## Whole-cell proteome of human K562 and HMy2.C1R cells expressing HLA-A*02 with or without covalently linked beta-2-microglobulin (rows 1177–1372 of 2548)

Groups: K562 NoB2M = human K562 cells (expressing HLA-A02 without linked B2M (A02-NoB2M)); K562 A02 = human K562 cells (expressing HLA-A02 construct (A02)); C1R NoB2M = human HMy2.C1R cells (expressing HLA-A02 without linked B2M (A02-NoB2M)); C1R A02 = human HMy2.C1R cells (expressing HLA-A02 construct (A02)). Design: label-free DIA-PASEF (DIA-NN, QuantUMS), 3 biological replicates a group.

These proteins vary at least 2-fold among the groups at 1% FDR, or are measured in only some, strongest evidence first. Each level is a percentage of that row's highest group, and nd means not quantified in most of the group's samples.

gene_name,protein,K562 NoB2M,K562 A02,C1R NoB2M,C1R A02
GNPDA2,Glucosamine-6-phosphate deaminase 2,33,44,100,87
SETX,Probable helicase senataxin,62,42,82,100
ATG13,Autophagy-related protein 13,100,99,40,41
LPCAT1,Lysophosphatidylcholine acyltransferase 1,55,41,94,100
CD63,CD63 antigen,100,79,29,35
NDE1,Nuclear distribution protein nudE homolog 1,44,44,88,100
DNMT3B,DNA (cytosine-5)-methyltransferase 3B,100,82,29,34
MTPN,Myotrophin,100,94,50,42
ZNF106,Zinc finger protein 106,47,36,59,100
HDDC2,5'-deoxynucleotidase HDDC2,94,100,42,41
SLC38A1,Sodium-coupled neutral amino acid symporter 1,60,34,83,100
RIC8A,Chaperone Ric-8A,92,100,44,45
IDH3B,"Isocitrate dehydrogenase [NAD] subunit beta, mitochondrial",45,48,100,92
XPO7,Exportin-7,100,100,48,46
ZNF428,Zinc finger protein 428,100,44,29,54
OGFR,Opioid growth factor receptor,42,45,100,92
GRPEL2,"GrpE protein homolog 2, mitochondrial",100,94,33,38
PUS3,tRNA pseudouridine(38/39) synthase,49,40,99,100
SBDS,Ribosome maturation protein SBDS,98,100,44,46
SLC25A42,Mitochondrial coenzyme A transporter SLC25A42,91,100,56,42
XPC,DNA repair protein complementing XP-C cells,82,100,47,44
RGP1,RAB6A-GEF complex partner protein 2,35,36,100,88
RAB18,Ras-related protein Rab-18,34,36,96,100
CROT,Peroxisomal carnitine O-octanoyltransferase,29,43,87,100
IPO8,Importin-8,100,72,42,68
HDAC6,Protein deacetylase HDAC6,77,100,45,37
C6orf47,Uncharacterized protein C6orf47,100,70,30,nd
FDFT1,Squalene synthase,57,49,34,100
NUDT16L1,Tudor-interacting repair regulator protein,55,44,100,93
MADD,MAP kinase-activating death domain protein,83,100,55,45
DDIT4,DNA damage-inducible transcript 4 protein,55,100,33,27
DNAJB12,DnaJ homolog subfamily B member 12,68,40,79,100
SAC3D1,SAC3 domain-containing protein 1,40,31,96,100
CBLB,E3 ubiquitin-protein ligase CBL-B,18,45,100,63
PATZ1,"POZ-, AT hook-, and zinc finger-containing protein 1",40,36,70,100
HSPA6,Heat shock 70 kDa protein 6,98,100,35,38
NHEJ1,Non-homologous end-joining factor 1,42,42,100,92
TOR3A,Torsin-3A,59,32,71,100
SMAD5,Mothers against decapentaplegic homolog 5,100,81,36,40
POGZ,Pogo transposable element with ZNF domain,44,49,100,93
PDS5B,Sister chromatid cohesion protein PDS5 homolog B,48,49,100,94
MTCL2,Microtubule cross-linking factor 2,100,73,40,37
DNAJC9,DnaJ homolog subfamily C member 9,85,100,40,47
KLHDC7B,Kelch domain-containing protein 7B,27,100,nd,nd
SARS2,"Serine--tRNA ligase, mitochondrial",97,100,47,46
ARL6IP5,PRA1 family protein 3,36,36,100,86
PRKAG2,5'-AMP-activated protein kinase subunit gamma-2,24,26,100,92
DGKA,Diacylglycerol kinase alpha,41,51,100,74
ASS1,Argininosuccinate synthase,36,100,85,nd
GCFC2,Intron Large complex component GCFC2,52,39,85,100
DHFR,Dihydrofolate reductase,81,34,66,100
RRP7A,Ribosomal RNA-processing protein 7 homolog A,51,44,99,100
APPBP2,Amyloid protein-binding protein 2,36,nd,92,100
FLOT2,Flotillin-2,80,100,42,38
BLOC1S5,Biogenesis of lysosome-related organelles complex 1 subunit 5,90,100,47,43
DNPH1,5-hydroxymethyl-dUMP N-hydrolase,88,100,66,39
PINX1,PIN2/TERF1-interacting telomerase inhibitor 1,51,41,84,100
TBCC,Tubulin-specific chaperone C,92,100,38,41
SCP2,Sterol carrier protein 2,42,43,91,100
THUMPD1,THUMP domain-containing protein 1,83,100,44,42
HMGN4,High mobility group nucleosome-binding domain-containing protein 4,65,100,42,31
ARL6IP6,ADP-ribosylation factor-like protein 6-interacting protein 6,62,100,26,26
RMDN3,Regulator of microtubule dynamics protein 3,90,100,52,45
MSMO1,Methylsterol monooxygenase 1,34,53,88,100
NSD3,Histone-lysine N-methyltransferase NSD3,100,89,43,52
ALDOC,Fructose-bisphosphate aldolase C,40,100,91,90
NFIA,Nuclear factor 1 A-type,98,100,32,37
GGCX,Vitamin K-dependent gamma-carboxylase,100,98,39,53
MAEA,E3 ubiquitin-protein transferase MAEA,98,100,46,47
CYB5R2,NADH-cytochrome b5 reductase 2,66,100,71,38
IKBKB,Inhibitor of nuclear factor kappa-B kinase subunit beta,100,99,47,46
SERPINB9,Serpin B9,61,100,48,39
MBD1,Methyl-CpG-binding domain protein 1,40,40,100,98
PPP2CB,Serine/threonine-protein phosphatase 2A catalytic subunit beta isoform,96,100,28,28
NCOA3,Nuclear receptor coactivator 3,47,40,95,100
SIRT5,"NAD-dependent protein deacylase sirtuin-5, mitochondrial",80,100,49,39
RFLNB,Refilin-B,31,42,96,100
NEDD1,Protein NEDD1,38,44,92,100
TMUB1,Transmembrane and ubiquitin-like domain-containing protein 1,100,93,42,39
GMIP,GEM-interacting protein,40,50,100,81
TRMT61A,tRNA (adenine(58)-N(1))-methyltransferase catalytic subunit TRMT61A,51,41,100,96
TJP2,Tight junction protein 2,100,66,40,67
IMPA2,Inositol monophosphatase 2,41,28,90,100
FER,Tyrosine-protein kinase Fer,42,71,75,100
GNL3L,Guanine nucleotide-binding protein-like 3-like protein,64,43,83,100
SLC43A3,Equilibrative nucleobase transporter 1,71,100,17,24
NCR2,Natural cytotoxicity triggering receptor 2,nd,nd,100,37
DTNBP1,Dysbindin,86,100,48,40
PHF2,Lysine-specific demethylase PHF2,42,50,100,91
KMT5C,Histone-lysine N-methyltransferase KMT5C,100,91,39,32
MRI1,Methylthioribose-1-phosphate isomerase,48,45,93,100
PFKP,"ATP-dependent 6-phosphofructokinase, platelet type",40,58,100,99
TDRD7,Tudor domain-containing protein 7,40,40,86,100
CCND2,G1/S-specific cyclin-D2,32,26,100,89
CASP6,Caspase-6,96,100,48,42
ERGIC2,Endoplasmic reticulum-Golgi intermediate compartment protein 2,45,44,100,100
FUNDC2,FUN14 domain-containing protein 2,93,100,53,45
NEK3,Serine/threonine-protein kinase Nek3,35,48,95,100
JUNB,Transcription factor JunB,41,37,100,74
SCCPDH,Saccharopine dehydrogenase-like oxidoreductase,73,100,43,37
AGFG2,Arf-GAP domain and FG repeat-containing protein 2,41,46,100,94
ABCF1,ATP-binding cassette sub-family F member 1,100,91,48,48
FAR1,Fatty acyl-CoA reductase 1,67,33,50,100
PPIP5K2,Inositol hexakisphosphate and diphosphoinositol-pentakisphosphate kinase 2,73,100,51,48
TRIM26,Tripartite motif-containing protein 26,27,27,87,100
PI4KA,Phosphatidylinositol 4-kinase alpha,100,84,46,56
ZEB1,Zinc finger E-box-binding homeobox 1,28,25,99,100
SRXN1,Sulfiredoxin-1,58,39,88,100
PMM2,Phosphomannomutase 2,38,56,100,82
HACD2,Very-long-chain (3R)-3-hydroxyacyl-CoA dehydratase 2,nd,15,100,92
STK39,STE20/SPS1-related proline-alanine-rich protein kinase,32,47,100,55
SRPK1,SRSF protein kinase 1,100,77,43,55
QKI,KH domain-containing RNA-binding protein QKI,94,100,50,48
PCMT1,Protein-L-isoaspartate(D-aspartate) O-methyltransferase,94,100,47,42
ERN1,Serine/threonine-protein kinase/endoribonuclease IRE1,40,46,100,80
NUP153,Nuclear pore complex protein Nup153,100,94,46,50
ANO6,Anoctamin-6,46,66,100,84
PUDP,Pseudouridine-5'-phosphatase,43,49,100,91
ATP2C1,Calcium-transporting ATPase type 2C member 1,51,43,100,98
CCDC167,Coiled-coil domain-containing protein 167,40,29,75,100
KRBA1,Protein KRBA1,100,79,31,35
DBNL,Drebrin-like protein,42,46,100,92
GALK2,N-acetylgalactosamine kinase,81,100,50,44
CASTOR2,Cytosolic arginine sensor for mTORC1 subunit 2,100,92,40,40
MORC3,MORC family CW-type zinc finger protein 3,90,100,44,51
RAB33B,Ras-related protein Rab-33B,41,45,100,91
SEPTIN8,Septin-8,89,100,58,44
GSTT1,Glutathione S-transferase theta-1,80,100,48,36
KIFAP3,Kinesin-associated protein 3,45,46,100,96
ACTR3B,Actin-related protein 3B,36,37,100,83
NSUN4,5-cytosine rRNA methyltransferase NSUN4,100,86,53,47
MKKS,Alternative protein MKKS,100,86,32,34
QSOX2,Sulfhydryl oxidase 2,43,46,100,73
ROGDI,Protein rogdi homolog,100,74,32,39
NMNAT3,Nicotinamide/nicotinic acid mononucleotide adenylyltransferase 3,63,100,29,24
ST3GAL2,"CMP-N-acetylneuraminate-beta-galactosamide-alpha-2,3-sialyltransferase 2",100,84,43,38
SDAD1,Protein SDA1 homolog,54,45,100,93
FRRS1,Ferric-chelate reductase 1,87,100,39,46
DNMT1,DNA (cytosine-5)-methyltransferase 1,56,47,69,100
NUSAP1,Nucleolar and spindle-associated protein 1,94,100,43,99
TNFRSF10A,Tumor necrosis factor receptor superfamily member 10A,86,100,41,48
IFT46,Intraflagellar transport protein 46 homolog,30,36,99,100
TERF2,Telomeric repeat-binding factor 2,45,45,100,91
SDHAF2,"Succinate dehydrogenase assembly factor 2, mitochondrial",43,35,100,86
CENPB,Major centromere autoantigen B,100,95,51,41
ALKBH3,Alpha-ketoglutarate-dependent dioxygenase alkB homolog 3,96,100,42,40
MLXIP,MLX-interacting protein,100,93,40,39
TBC1D17,TBC1 domain family member 17,44,44,100,71
PHAX,Phosphorylated adapter RNA export protein,51,43,93,100
GGH,Gamma-glutamyl hydrolase,94,100,45,47
TM7SF2,Delta(14)-sterol reductase TM7SF2,37,39,100,58
STK11IP,Serine/threonine-protein kinase 11-interacting protein,44,47,100,94
CYB5B,Cytochrome b5 type B,42,41,100,97
CEP43,Centrosomal protein 43,100,77,38,52
XRCC4,DNA repair protein XRCC4,47,43,75,100
NAA40,N-alpha-acetyltransferase 40,100,75,36,58
COMTD1,Catechol O-methyltransferase domain-containing protein 1,100,91,53,41
ASB3,Ankyrin repeat and SOCS box protein 3,51,32,73,100
C3orf33,Protein C3orf33,86,100,44,34
FBXL18,F-box/LRR-repeat protein 18,48,44,99,100
SLC1A5,Neutral amino acid transporter B(0),100,73,42,37
HBQ1,Hemoglobin subunit theta-1,100,36,nd,nd
NOPCHAP1,NOP protein chaperone 1,56,40,80,100
GTF3A,Transcription factor IIIA,42,34,84,100
RNASEH1,Ribonuclease H1,54,42,100,100
GLRX2,"Glutaredoxin-2, mitochondrial",89,100,36,47
SEMA4C,Semaphorin-4C,78,100,40,nd
ALG2,"Alpha-1,3/1,6-mannosyltransferase ALG2",42,49,100,77
CBL,E3 ubiquitin-protein ligase CBL,40,54,100,97
VARS2,"Valine--tRNA ligase, mitochondrial",93,100,52,45
LZIC,Protein LZIC,86,100,40,38
RETREG3,Reticulophagy regulator 3,45,50,97,100
HARS2,"Histidine--tRNA ligase, mitochondrial",52,44,100,98
ALOX5AP,Arachidonate 5-lipoxygenase-activating protein,nd,nd,24,100
RB1,Retinoblastoma-associated protein,100,97,45,75
LYPLA1,Acyl-protein thioesterase 1,71,100,48,38
CCM2,Cerebral cavernous malformations 2 protein,42,42,100,75
RELCH,RAB11-binding protein RELCH,43,43,100,95
GRK6,G protein-coupled receptor kinase 6,50,44,100,88
ARFGAP2,ADP-ribosylation factor GTPase-activating protein 2,100,96,43,44
TOP3B,DNA topoisomerase 3-beta-1,95,100,49,48
REL,Proto-oncogene c-Rel,41,43,94,100
SLC9A1,Sodium/hydrogen exchanger 1,32,33,100,85
PPME1,Protein phosphatase methylesterase 1,96,100,48,46
NAA16,"N-alpha-acetyltransferase 16, NatA auxiliary subunit",46,43,93,100
GTF2H2C,General transcription factor IIH subunit 2-like protein,93,100,32,27
TEP1,Telomerase protein component 1,37,45,100,83
PIK3CG,"Phosphatidylinositol 4,5-bisphosphate 3-kinase catalytic subunit gamma isoform",99,100,43,64
ENOSF1,Mitochondrial enolase superfamily member 1,49,54,100,95
SPART,Spartin,52,45,87,100
APOBEC3F,DNA dC->dU-editing enzyme APOBEC-3F,43,37,100,68
FTL,Ferritin light chain,100,79,34,45
FAM98C,Protein FAM98C,41,53,100,97
ATM,Serine-protein kinase ATM,47,56,100,75
DGCR8,Microprocessor complex subunit DGCR8,100,100,44,61
ERLIN2,Erlin-2,93,100,56,48